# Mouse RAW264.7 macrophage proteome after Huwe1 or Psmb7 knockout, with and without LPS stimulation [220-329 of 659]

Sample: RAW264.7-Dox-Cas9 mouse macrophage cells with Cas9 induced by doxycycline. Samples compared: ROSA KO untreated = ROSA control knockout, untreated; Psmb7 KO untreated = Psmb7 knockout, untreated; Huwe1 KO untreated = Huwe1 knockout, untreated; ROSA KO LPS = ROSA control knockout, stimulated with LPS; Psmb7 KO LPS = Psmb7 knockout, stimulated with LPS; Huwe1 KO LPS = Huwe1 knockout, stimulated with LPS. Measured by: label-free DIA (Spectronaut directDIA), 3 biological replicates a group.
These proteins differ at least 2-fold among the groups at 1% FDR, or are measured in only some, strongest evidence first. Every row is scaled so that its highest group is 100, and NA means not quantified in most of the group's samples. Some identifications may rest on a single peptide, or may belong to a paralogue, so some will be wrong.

Nucleolar and spindle-associated protein 1 (Nusap1): ROSA KO untreated = 81, Psmb7 KO untreated = 65, Huwe1 KO untreated = 100, ROSA KO LPS = 35, Psmb7 KO LPS = 26, Huwe1 KO LPS = 30; Urokinase-type plasminogen activator (Plau): ROSA KO untreated = 76, Psmb7 KO untreated = 40, Huwe1 KO untreated = 59, ROSA KO LPS = 100, Psmb7 KO LPS = 46, Huwe1 KO LPS = 78; Ethanolamine kinase 1 (Etnk1): ROSA KO untreated = 51, Psmb7 KO untreated = 41, Huwe1 KO untreated = 45, ROSA KO LPS = 98, Psmb7 KO LPS = 86, Huwe1 KO LPS = 100; Nuclear factor NF-kappa-B p100 subunit (Nfkb2): ROSA KO untreated = 51, Psmb7 KO untreated = 46, Huwe1 KO untreated = 57, ROSA KO LPS = 79, Psmb7 KO LPS = 79, Huwe1 KO LPS = 100; Lanosterol 14-alpha demethylase (Cyp51a1): ROSA KO untreated = 98, Psmb7 KO untreated = 64, Huwe1 KO untreated = 100, ROSA KO LPS = 60, Psmb7 KO LPS = 43, Huwe1 KO LPS = 55; E3 ubiquitin-protein ligase TRIP12 (Trip12): ROSA KO untreated = 45, Psmb7 KO untreated = 59, Huwe1 KO untreated = 63, ROSA KO LPS = 77, Psmb7 KO LPS = 78, Huwe1 KO LPS = 100; Sestrin-2 (Sesn2): ROSA KO untreated = 14, Psmb7 KO untreated = 70, Huwe1 KO untreated = 18, ROSA KO LPS = 21, Psmb7 KO LPS = 100, Huwe1 KO LPS = 34; Acyl-coenzyme A thioesterase 13 (Acot13): ROSA KO untreated = 100, Psmb7 KO untreated = 84, Huwe1 KO untreated = 82, ROSA KO LPS = 47, Psmb7 KO LPS = 34, Huwe1 KO LPS = 29; Surfeit locus protein 6 (Surf6): ROSA KO untreated = 34, Psmb7 KO untreated = 90, Huwe1 KO untreated = 36, ROSA KO LPS = 44, Psmb7 KO LPS = 100, Huwe1 KO LPS = 38; Catenin beta-1 (Ctnnb1): ROSA KO untreated = 23, Psmb7 KO untreated = 97, Huwe1 KO untreated = 35, ROSA KO LPS = 42, Psmb7 KO LPS = 100, Huwe1 KO LPS = 43; NF-kappa-B inhibitor beta (Nfkbib): ROSA KO untreated = 17, Psmb7 KO untreated = 30, Huwe1 KO untreated = 29, ROSA KO LPS = 71, Psmb7 KO LPS = 100, Huwe1 KO LPS = 78; Protein tyrosine phosphatase type IVA 1 (Ptp4a1): ROSA KO untreated = 46, Psmb7 KO untreated = 100, Huwe1 KO untreated = 57, ROSA KO LPS = 23, Psmb7 KO LPS = 80, Huwe1 KO LPS = 46; RNA polymerase II elongation factor ELL2 (Ell2): ROSA KO untreated = 43, Psmb7 KO untreated = 48, Huwe1 KO untreated = 37, ROSA KO LPS = 100, Psmb7 KO LPS = 97, Huwe1 KO LPS = 87; Peroxiredoxin-5, mitochondrial (Prdx5): ROSA KO untreated = 49, Psmb7 KO untreated = 53, Huwe1 KO untreated = 39, ROSA KO LPS = 100, Psmb7 KO LPS = 73, Huwe1 KO LPS = 85; TNFAIP3-interacting protein 3 (Tnip3): ROSA KO untreated = 31, Psmb7 KO untreated = 45, Huwe1 KO untreated = 39, ROSA KO LPS = 52, Psmb7 KO LPS = 100, Huwe1 KO LPS = 67; Pleckstrin homology domain-containing family O member 1 (Plekho1): ROSA KO untreated = 31, Psmb7 KO untreated = 100, Huwe1 KO untreated = 39, ROSA KO LPS = 40, Psmb7 KO LPS = 86, Huwe1 KO LPS = 36; Protein MIS12 homolog (Mis12): ROSA KO untreated = 100, Psmb7 KO untreated = 76, Huwe1 KO untreated = 93, ROSA KO LPS = 23, Psmb7 KO LPS = 37, Huwe1 KO LPS = 43; Tyrosine-protein kinase Lyn (Lyn): ROSA KO untreated = 53, Psmb7 KO untreated = 49, Huwe1 KO untreated = 53, ROSA KO LPS = 100, Psmb7 KO LPS = 71, Huwe1 KO LPS = 94; 2'-5'-oligoadenylate synthase 3 (Oas3): ROSA KO untreated = 48, Psmb7 KO untreated = 53, Huwe1 KO untreated = 48, ROSA KO LPS = 85, Psmb7 KO LPS = 86, Huwe1 KO LPS = 100; Proteasome subunit beta type-5 (Psmb5): ROSA KO untreated = 100, Psmb7 KO untreated = 44, Huwe1 KO untreated = 88, ROSA KO LPS = 59, Psmb7 KO LPS = 35, Huwe1 KO LPS = 67; Methylated-DNA--protein-cysteine methyltransferase (Mgmt): ROSA KO untreated = 49, Psmb7 KO untreated = 100, Huwe1 KO untreated = 45, ROSA KO LPS = 33, Psmb7 KO LPS = 70, Huwe1 KO LPS = 34; BCL2/adenovirus E1B 19 kDa protein-interacting protein 3 (Bnip3): ROSA KO untreated = 100, Psmb7 KO untreated = 60, Huwe1 KO untreated = 69, ROSA KO LPS = 69, Psmb7 KO LPS = 45, Huwe1 KO LPS = 38; Centromere protein N (Cenpn): ROSA KO untreated = 100, Psmb7 KO untreated = 55, Huwe1 KO untreated = 87, ROSA KO LPS = 16, Psmb7 KO LPS = 8, Huwe1 KO LPS = 52; Heat shock 70 kDa protein 1B (Hspa1b/Hspa1a): ROSA KO untreated = 41, Psmb7 KO untreated = 66, Huwe1 KO untreated = 42, ROSA KO LPS = 70, Psmb7 KO LPS = 100, Huwe1 KO LPS = 69; Proteasome subunit beta type-7 (Psmb7): ROSA KO untreated = 96, Psmb7 KO untreated = 44, Huwe1 KO untreated = 90, ROSA KO LPS = 100, Psmb7 KO LPS = 46, Huwe1 KO LPS = 90; Double-stranded RNA-specific adenosine deaminase (Adar): ROSA KO untreated = 47, Psmb7 KO untreated = 51, Huwe1 KO untreated = 41, ROSA KO LPS = 95, Psmb7 KO LPS = 92, Huwe1 KO LPS = 100; Kinetochore protein Spc25 (Spc25): ROSA KO untreated = 80, Psmb7 KO untreated = 58, Huwe1 KO untreated = 100, ROSA KO LPS = 14, Psmb7 KO LPS = 31, Huwe1 KO LPS = 26; Lymphokine-activated killer T-cell-originated protein kinase (Pbk): ROSA KO untreated = 89, Psmb7 KO untreated = 82, Huwe1 KO untreated = 100, ROSA KO LPS = 44, Psmb7 KO LPS = 58, Huwe1 KO LPS = 56.
Galectin-3-binding protein (Lgals3bp): ROSA KO untreated = 43, Psmb7 KO untreated = 34, Huwe1 KO untreated = 38, ROSA KO LPS = 100, Psmb7 KO LPS = 53, Huwe1 KO LPS = 77; PHD finger protein 11B (Phf11b): ROSA KO untreated = 28, Psmb7 KO untreated = 22, Huwe1 KO untreated = 39, ROSA KO LPS = 100, Psmb7 KO LPS = 50, Huwe1 KO LPS = 83; Choline transporter-like protein 1 (Slc44a1): ROSA KO untreated = 100, Psmb7 KO untreated = 91, Huwe1 KO untreated = 100, ROSA KO LPS = 60, Psmb7 KO LPS = 51, Huwe1 KO LPS = 36; Chromosome-associated kinesin KIF4 (Kif4): ROSA KO untreated = 95, Psmb7 KO untreated = 89, Huwe1 KO untreated = 100, ROSA KO LPS = 47, Psmb7 KO LPS = 56, Huwe1 KO LPS = 46; Proline-rich protein 11 (Prr11): ROSA KO untreated = 95, Psmb7 KO untreated = 100, Huwe1 KO untreated = 89, ROSA KO LPS = 45, Psmb7 KO LPS = 63, Huwe1 KO LPS = 39; Signal peptide peptidase-like 2A (Sppl2a): ROSA KO untreated = 81, Psmb7 KO untreated = 72, Huwe1 KO untreated = 100, ROSA KO LPS = 40, Psmb7 KO LPS = 39, Huwe1 KO LPS = 39; Receptor-transporting protein 4 (Rtp4): ROSA KO untreated = 57, Psmb7 KO untreated = 39, Huwe1 KO untreated = 38, ROSA KO LPS = 100, Psmb7 KO LPS = 90, Huwe1 KO LPS = 94; Bis(5'-adenosyl)-triphosphatase (Fhit): ROSA KO untreated = 100, Psmb7 KO untreated = 88, Huwe1 KO untreated = 83, ROSA KO LPS = 87, Psmb7 KO LPS = 88, Huwe1 KO LPS = 10; Procathepsin L (Ctsl): ROSA KO untreated = 53, Psmb7 KO untreated = 43, Huwe1 KO untreated = 44, ROSA KO LPS = 100, Psmb7 KO LPS = 60, Huwe1 KO LPS = 72; Tapasin (Tapbp): ROSA KO untreated = 48, Psmb7 KO untreated = 54, Huwe1 KO untreated = 37, ROSA KO LPS = 100, Psmb7 KO LPS = 75, Huwe1 KO LPS = 87; Citron Rho-interacting kinase (Cit): ROSA KO untreated = 100, Psmb7 KO untreated = 93, Huwe1 KO untreated = 88, ROSA KO LPS = 41, Psmb7 KO LPS = 14, Huwe1 KO LPS = 14; DNA topoisomerase 2-binding protein 1 (Topbp1): ROSA KO untreated = 91, Psmb7 KO untreated = 79, Huwe1 KO untreated = 100, ROSA KO LPS = 44, Psmb7 KO LPS = 47, Huwe1 KO LPS = 53; Acyl-CoA (8-3)-desaturase (Fads1): ROSA KO untreated = 100, Psmb7 KO untreated = 66, Huwe1 KO untreated = 89, ROSA KO LPS = 47, Psmb7 KO LPS = 37, Huwe1 KO LPS = 50; SKA complex subunit 3 (Ska3): ROSA KO untreated = 76, Psmb7 KO untreated = 100, Huwe1 KO untreated = 98, ROSA KO LPS = 32, Psmb7 KO LPS = 72, Huwe1 KO LPS = 50; Cas scaffolding protein family member 4 (Cass4): ROSA KO untreated = 40, Psmb7 KO untreated = 86, Huwe1 KO untreated = 40, ROSA KO LPS = 61, Psmb7 KO LPS = 100, Huwe1 KO LPS = 57; Fanconi anemia group D2 protein homolog (Fancd2): ROSA KO untreated = 67, Psmb7 KO untreated = 74, Huwe1 KO untreated = 100, ROSA KO LPS = 21, Psmb7 KO LPS = 27, Huwe1 KO LPS = 20; Large ribosomal subunit protein mL55 (Mrpl55): ROSA KO untreated = 100, Psmb7 KO untreated = 57, Huwe1 KO untreated = 93, ROSA KO LPS = 88, Psmb7 KO LPS = 31, Huwe1 KO LPS = 63; Fanconi anemia group G protein homolog (Fancg): ROSA KO untreated = 100, Psmb7 KO untreated = 90, Huwe1 KO untreated = 83, ROSA KO LPS = 33, Psmb7 KO LPS = 50, Huwe1 KO LPS = 29; Histone H3-like centromeric protein A (Cenpa): ROSA KO untreated = 100, Psmb7 KO untreated = 70, Huwe1 KO untreated = 96, ROSA KO LPS = 22, Psmb7 KO LPS = 24, Huwe1 KO LPS = 52; Arf-GAP with Rho-GAP domain, ANK repeat and PH domain-containing protein 1 (Arap1): ROSA KO untreated = 50, Psmb7 KO untreated = 72, Huwe1 KO untreated = 54, ROSA KO LPS = 82, Psmb7 KO LPS = 100, Huwe1 KO LPS = 94; Tyrosine-protein kinase HCK (Hck): ROSA KO untreated = 39, Psmb7 KO untreated = 48, Huwe1 KO untreated = 43, ROSA KO LPS = 100, Psmb7 KO LPS = 85, Huwe1 KO LPS = 97; Charged multivesicular body protein 4b (Chmp4b): ROSA KO untreated = 44, Psmb7 KO untreated = 58, Huwe1 KO untreated = 54, ROSA KO LPS = 90, Psmb7 KO LPS = 82, Huwe1 KO LPS = 100; Sortilin-related receptor (Sorl1): ROSA KO untreated = 100, Psmb7 KO untreated = 52, Huwe1 KO untreated = 94, ROSA KO LPS = 77, Psmb7 KO LPS = 40, Huwe1 KO LPS = 65; Proteasome maturation protein (Pomp): ROSA KO untreated = 54, Psmb7 KO untreated = 99, Huwe1 KO untreated = 46, ROSA KO LPS = 55, Psmb7 KO LPS = 100, Huwe1 KO LPS = 53; Adenylate kinase isoenzyme 1 (Ak1): ROSA KO untreated = 57, Psmb7 KO untreated = 100, Huwe1 KO untreated = 55, ROSA KO LPS = 41, Psmb7 KO LPS = 82, Huwe1 KO LPS = 39; PHD finger protein 10 (Phf10): ROSA KO untreated = 100, Psmb7 KO untreated = 66, Huwe1 KO untreated = 49, ROSA KO LPS = 22, Psmb7 KO LPS = 56, Huwe1 KO LPS = 45; E3 ubiquitin-protein ligase RNF181 (Rnf181): ROSA KO untreated = 43, Psmb7 KO untreated = 95, Huwe1 KO untreated = 45, ROSA KO LPS = 44, Psmb7 KO LPS = 100, Huwe1 KO LPS = 35; ER membrane protein complex subunit 5 (Mmgt1): ROSA KO untreated = 85, Psmb7 KO untreated = 100, Huwe1 KO untreated = 10, ROSA KO LPS = 8, Psmb7 KO LPS = 11, Huwe1 KO LPS = 8.
Proto-oncogene c-Rel (Rel): ROSA KO untreated = 46, Psmb7 KO untreated = 48, Huwe1 KO untreated = 48, ROSA KO LPS = 86, Psmb7 KO LPS = 80, Huwe1 KO LPS = 100; E3 ubiquitin-protein ligase RNF168 (Rnf168): ROSA KO untreated = 87, Psmb7 KO untreated = 100, Huwe1 KO untreated = 55, ROSA KO LPS = 22, Psmb7 KO LPS = 34, Huwe1 KO LPS = 19; Death-associated protein 1 (Dap): ROSA KO untreated = 71, Psmb7 KO untreated = 100, Huwe1 KO untreated = 56, ROSA KO LPS = 33, Psmb7 KO LPS = 61, Huwe1 KO LPS = 28; Zinc transporter ZIP1 (Slc39a1): ROSA KO untreated = 41, Psmb7 KO untreated = 26, Huwe1 KO untreated = 42, ROSA KO LPS = 100, Psmb7 KO LPS = 55, Huwe1 KO LPS = 79; ADP-ribosylation factor-binding protein GGA2 (Gga2): ROSA KO untreated = 59, Psmb7 KO untreated = 100, Huwe1 KO untreated = 53, ROSA KO LPS = 46, Psmb7 KO LPS = 79, Huwe1 KO LPS = 44; ATP-dependent DNA helicase DDX11 (Ddx11): ROSA KO untreated = 100, Psmb7 KO untreated = 89, Huwe1 KO untreated = 93, ROSA KO LPS = 42, Psmb7 KO LPS = 25, Huwe1 KO LPS = 30; Flotillin-1 (Flot1): ROSA KO untreated = 45, Psmb7 KO untreated = 94, Huwe1 KO untreated = 32, ROSA KO LPS = 58, Psmb7 KO LPS = 100, Huwe1 KO LPS = 41; Male-specific lethal 1 homolog (Msl1): ROSA KO untreated = 92, Psmb7 KO untreated = 100, Huwe1 KO untreated = 71, ROSA KO LPS = 17, Psmb7 KO LPS = 62, Huwe1 KO LPS = 9; SIN3-HDAC complex-associated factor (Sinhcaf): ROSA KO untreated = 100, Psmb7 KO untreated = 18, Huwe1 KO untreated = 57, ROSA KO LPS = 13, Psmb7 KO LPS = 12, Huwe1 KO LPS = 8; Macrophage-expressed gene 1 protein (Mpeg1): ROSA KO untreated = 50, Psmb7 KO untreated = 41, Huwe1 KO untreated = 55, ROSA KO LPS = 100, Psmb7 KO LPS = 54, Huwe1 KO LPS = 87; Transmembrane protein 106A (Tmem106a): ROSA KO untreated = 50, Psmb7 KO untreated = 45, Huwe1 KO untreated = 31, ROSA KO LPS = 100, Psmb7 KO LPS = 81, Huwe1 KO LPS = 83; Chromosome transmission fidelity protein 8 homolog (Chtf8): ROSA KO untreated = 100, Psmb7 KO untreated = 69, Huwe1 KO untreated = 86, ROSA KO LPS = 34, Psmb7 KO LPS = 21, Huwe1 KO LPS = 45; H-2 class I histocompatibility antigen, K-B alpha chain (H2-K1): ROSA KO untreated = 52, Psmb7 KO untreated = 33, Huwe1 KO untreated = 44, ROSA KO LPS = 100, Psmb7 KO LPS = 55, Huwe1 KO LPS = 76; Rho family-interacting cell polarization regulator 1 (Ripor1): ROSA KO untreated = 86, Psmb7 KO untreated = 100, Huwe1 KO untreated = 84, ROSA KO LPS = 20, Psmb7 KO LPS = 54, Huwe1 KO LPS = 37; Inactive tyrosine-protein kinase PEAK1 (Peak1): ROSA KO untreated = 52, Psmb7 KO untreated = 53, Huwe1 KO untreated = 47, ROSA KO LPS = 97, Psmb7 KO LPS = 75, Huwe1 KO LPS = 100; Cystatin-C (Cst3): ROSA KO untreated = 87, Psmb7 KO untreated = 64, Huwe1 KO untreated = 100, ROSA KO LPS = 71, Psmb7 KO LPS = 43, Huwe1 KO LPS = 63; Collectin-12 (Colec12): ROSA KO untreated = 100, Psmb7 KO untreated = 77, Huwe1 KO untreated = 86, ROSA KO LPS = 66, Psmb7 KO LPS = 52, Huwe1 KO LPS = 47; [Pyruvate dehydrogenase [acetyl-transferring]]-phosphatase 2, mitochondrial (Pdp2): ROSA KO untreated = 100, Psmb7 KO untreated = 67, Huwe1 KO untreated = 78, ROSA KO LPS = 99, Psmb7 KO LPS = 18, Huwe1 KO LPS = 68; Serine/threonine-protein kinase Chk1 (Chek1): ROSA KO untreated = 60, Psmb7 KO untreated = 65, Huwe1 KO untreated = 100, ROSA KO LPS = 31, Psmb7 KO LPS = 36, Huwe1 KO LPS = 59; Ran-binding protein 3-like (Ranbp3l): ROSA KO untreated = 90, Psmb7 KO untreated = 96, Huwe1 KO untreated = 100, ROSA KO LPS = 34, Psmb7 KO LPS = 50, Huwe1 KO LPS = 44; Cyclic AMP-dependent transcription factor ATF-3 (Atf3): ROSA KO untreated = 51, Psmb7 KO untreated = 94, Huwe1 KO untreated = 46, ROSA KO LPS = 51, Psmb7 KO LPS = 100, Huwe1 KO LPS = 33; Myoferlin (Myof): ROSA KO untreated = 53, Psmb7 KO untreated = 65, Huwe1 KO untreated = 49, ROSA KO LPS = 100, Psmb7 KO LPS = 83, Huwe1 KO LPS = 75; Integrin alpha-4 (Itga4): ROSA KO untreated = 100, Psmb7 KO untreated = 73, Huwe1 KO untreated = 95, ROSA KO LPS = 57, Psmb7 KO LPS = 47, Huwe1 KO LPS = 51; TNFAIP3-interacting protein 1 (Tnip1): ROSA KO untreated = 44, Psmb7 KO untreated = 46, Huwe1 KO untreated = 42, ROSA KO LPS = 95, Psmb7 KO LPS = 75, Huwe1 KO LPS = 100; Disintegrin and metalloproteinase domain-containing protein 10 (Adam10): ROSA KO untreated = 100, Psmb7 KO untreated = 61, Huwe1 KO untreated = 92, ROSA KO LPS = 63, Psmb7 KO LPS = 45, Huwe1 KO LPS = 61; BTB/POZ domain-containing protein KCTD5 (Kctd5): ROSA KO untreated = 19, Psmb7 KO untreated = 76, Huwe1 KO untreated = 72, ROSA KO LPS = 63, Psmb7 KO LPS = 93, Huwe1 KO LPS = 100; Transmembrane and ubiquitin-like domain-containing protein 2 (Tmub2): ROSA KO untreated = 30, Psmb7 KO untreated = 77, Huwe1 KO untreated = 45, ROSA KO LPS = 37, Psmb7 KO LPS = 100, Huwe1 KO LPS = 20; T-cell-specific guanine nucleotide triphosphate-binding protein 2 (Tgtp2/Tgtp1): ROSA KO untreated = 22, Psmb7 KO untreated = 35, Huwe1 KO untreated = 19, ROSA KO LPS = 100, Psmb7 KO LPS = 40, Huwe1 KO LPS = 61.
Pleckstrin (Plek): ROSA KO untreated = 46, Psmb7 KO untreated = 50, Huwe1 KO untreated = 46, ROSA KO LPS = 91, Psmb7 KO LPS = 86, Huwe1 KO LPS = 100; Thiamine-triphosphatase (Thtpa): ROSA KO untreated = 100, Psmb7 KO untreated = 82, Huwe1 KO untreated = 62, ROSA KO LPS = 30, Psmb7 KO LPS = 39, Huwe1 KO LPS = 36; Caspase-8 (Casp8): ROSA KO untreated = 51, Psmb7 KO untreated = 54, Huwe1 KO untreated = 49, ROSA KO LPS = 98, Psmb7 KO LPS = 88, Huwe1 KO LPS = 100; AN1-type zinc finger protein 6 (Zfand6): ROSA KO untreated = 47, Psmb7 KO untreated = 100, Huwe1 KO untreated = 53, ROSA KO LPS = 45, Psmb7 KO LPS = 94, Huwe1 KO LPS = 52; Transforming acidic coiled-coil-containing protein 3 (Tacc3): ROSA KO untreated = 88, Psmb7 KO untreated = 100, Huwe1 KO untreated = 91, ROSA KO LPS = 31, Psmb7 KO LPS = 64, Huwe1 KO LPS = 43; RNA-binding protein 45 (Rbm45): ROSA KO untreated = 33, Psmb7 KO untreated = 82, Huwe1 KO untreated = 50, ROSA KO LPS = 67, Psmb7 KO LPS = 100, Huwe1 KO LPS = 52; Zinc finger, MYM domain-containing 1 (Zmym1): ROSA KO untreated = 83, Psmb7 KO untreated = 100, Huwe1 KO untreated = 82, ROSA KO LPS = 33, Psmb7 KO LPS = 87, Huwe1 KO LPS = 46; Xylosyltransferase 1 (Xylt1): ROSA KO untreated = 63, Psmb7 KO untreated = 43, Huwe1 KO untreated = 41, ROSA KO LPS = 100, Psmb7 KO LPS = 43, Huwe1 KO LPS = 78; Tumor necrosis factor receptor superfamily member 5 (Cd40): ROSA KO untreated = 22, Psmb7 KO untreated = 33, Huwe1 KO untreated = 32, ROSA KO LPS = 89, Psmb7 KO LPS = 66, Huwe1 KO LPS = 100; Torsin-1A-interacting protein 1 (Tor1aip1): ROSA KO untreated = 56, Psmb7 KO untreated = 48, Huwe1 KO untreated = 51, ROSA KO LPS = 100, Psmb7 KO LPS = 71, Huwe1 KO LPS = 78; Synaptonemal complex central element protein 2 (Syce2): ROSA KO untreated = 73, Psmb7 KO untreated = 69, Huwe1 KO untreated = 100, ROSA KO LPS = 40, Psmb7 KO LPS = 35, Huwe1 KO LPS = 41; Ubiquitin-conjugating enzyme E2 G1 (Ube2g1): ROSA KO untreated = 82, Psmb7 KO untreated = 100, Huwe1 KO untreated = 69, ROSA KO LPS = 54, Psmb7 KO LPS = 84, Huwe1 KO LPS = 33; Dystroglycan 1 (Dag1): ROSA KO untreated = 90, Psmb7 KO untreated = 69, Huwe1 KO untreated = 100, ROSA KO LPS = 50, Psmb7 KO LPS = 41, Huwe1 KO LPS = 37; Kinesin-like protein KIF20B (Kif20b): ROSA KO untreated = 90, Psmb7 KO untreated = 80, Huwe1 KO untreated = 100, ROSA KO LPS = 42, Psmb7 KO LPS = 30, Huwe1 KO LPS = 39; BTB/POZ domain-containing protein 10 (Btbd10): ROSA KO untreated = 35, Psmb7 KO untreated = 86, Huwe1 KO untreated = 40, ROSA KO LPS = 42, Psmb7 KO LPS = 100, Huwe1 KO LPS = 61; Glutaredoxin-like protein C5orf63 homolog (Q9CWB7): ROSA KO untreated = 100, Psmb7 KO untreated = 64, Huwe1 KO untreated = 79, ROSA KO LPS = 60, Psmb7 KO LPS = 31, Huwe1 KO LPS = 45; 5-aminolevulinate synthase, non-specific, mitochondrial (Alas1): ROSA KO untreated = 41, Psmb7 KO untreated = 41, Huwe1 KO untreated = 22, ROSA KO LPS = 100, Psmb7 KO LPS = 66, Huwe1 KO LPS = 76; mRNA decay activator protein ZFP36L1 (Zfp36l1): ROSA KO untreated = 38, Psmb7 KO untreated = 46, Huwe1 KO untreated = 46, ROSA KO LPS = 56, Psmb7 KO LPS = 68, Huwe1 KO LPS = 100; Nuclear distribution protein nudE homolog 1 (Nde1): ROSA KO untreated = 70, Psmb7 KO untreated = 100, Huwe1 KO untreated = 88, ROSA KO LPS = 40, Psmb7 KO LPS = 85, Huwe1 KO LPS = 54; Lymphocyte-specific helicase (Hells): ROSA KO untreated = 99, Psmb7 KO untreated = 82, Huwe1 KO untreated = 100, ROSA KO LPS = 48, Psmb7 KO LPS = 51, Huwe1 KO LPS = 56; Signal transducer and activator of transcription 3 (Stat3): ROSA KO untreated = 54, Psmb7 KO untreated = 63, Huwe1 KO untreated = 49, ROSA KO LPS = 93, Psmb7 KO LPS = 86, Huwe1 KO LPS = 100; Docking protein 3 (Dok3): ROSA KO untreated = 59, Psmb7 KO untreated = 82, Huwe1 KO untreated = 49, ROSA KO LPS = 88, Psmb7 KO LPS = 100, Huwe1 KO LPS = 77; Catenin alpha-1 (Ctnna1): ROSA KO untreated = 47, Psmb7 KO untreated = 88, Huwe1 KO untreated = 59, ROSA KO LPS = 52, Psmb7 KO LPS = 100, Huwe1 KO LPS = 57; High affinity immunoglobulin gamma Fc receptor I (Fcgr1): ROSA KO untreated = 49, Psmb7 KO untreated = 43, Huwe1 KO untreated = 50, ROSA KO LPS = 100, Psmb7 KO LPS = 61, Huwe1 KO LPS = 78; Mitotic checkpoint serine/threonine-protein kinase BUB1 (Bub1): ROSA KO untreated = 100, Psmb7 KO untreated = 96, Huwe1 KO untreated = 98, ROSA KO LPS = 42, Psmb7 KO LPS = 60, Huwe1 KO LPS = 50; Heat shock 70 kDa protein 4L (Hspa4l): ROSA KO untreated = 48, Psmb7 KO untreated = 72, Huwe1 KO untreated = 49, ROSA KO LPS = 76, Psmb7 KO LPS = 100, Huwe1 KO LPS = 75.